Title: Polar metabolites in human K562 cells under low or high folic acid, with or without inosine

K562 is a human chronic myeloid leukaemia cell line with erythroid features, used here as a model of erythroid progenitors. The cells were grown in medium with either 2,000 nM or a reduced 100 nM folic acid, with or without 100 µM inosine. Folate-carried one-carbon units feed two steps of de novo purine synthesis. Inosine can be salvaged to IMP through hypoxanthine, bypassing that pathway.

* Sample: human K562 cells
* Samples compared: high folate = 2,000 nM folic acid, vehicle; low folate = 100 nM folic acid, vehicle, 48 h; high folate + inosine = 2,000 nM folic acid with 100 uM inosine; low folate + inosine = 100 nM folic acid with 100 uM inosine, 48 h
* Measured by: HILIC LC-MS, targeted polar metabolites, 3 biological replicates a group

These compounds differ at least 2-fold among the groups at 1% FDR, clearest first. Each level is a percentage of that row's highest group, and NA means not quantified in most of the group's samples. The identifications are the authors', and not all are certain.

* Hypoxanthine — high folate = <1, low folate = <1, high folate + inosine = 100, low folate + inosine = 96
* Carbamoylaspartic acid — high folate = 14, low folate = 5, high folate + inosine = 83, low folate + inosine = 100
* Ribose 1-phosphate — high folate = 23, low folate = 100, high folate + inosine = 11, low folate + inosine = 11
* Glycerophosphocholine — high folate = 68, low folate = 34, high folate + inosine = 100, low folate + inosine = 96
* dATP — high folate = 43, low folate = 27, high folate + inosine = 100, low folate + inosine = 75
* Serine — high folate = 44, low folate = 100, high folate + inosine = 57, low folate + inosine = 95
* IMP — high folate = 100, low folate = 60, high folate + inosine = 48, low folate + inosine = 50
* N-Acetylmethionine — high folate = 85, low folate = 42, high folate + inosine = 100, low folate + inosine = 98
* ADP — high folate = 48, low folate = 39, high folate + inosine = 100, low folate + inosine = 71
* UTP — high folate = 81, low folate = 100, high folate + inosine = 49, low folate + inosine = 42
* dCTP — high folate = 70, low folate = 39, high folate + inosine = 100, low folate + inosine = 75
* UDP — high folate = 87, low folate = 100, high folate + inosine = 60, low folate + inosine = 44

Hypoxanthine is near zero in cells without inosine and high in both inosine-supplemented groups, as expected from cellular breakdown of the added nucleoside. Ribose 1-phosphate and several pyrimidine nucleotides (UTP, UDP) peak in folate-reduced cells without inosine. Carbamoylaspartate, an early pyrimidine synthesis intermediate, is highest in the inosine-supplemented groups.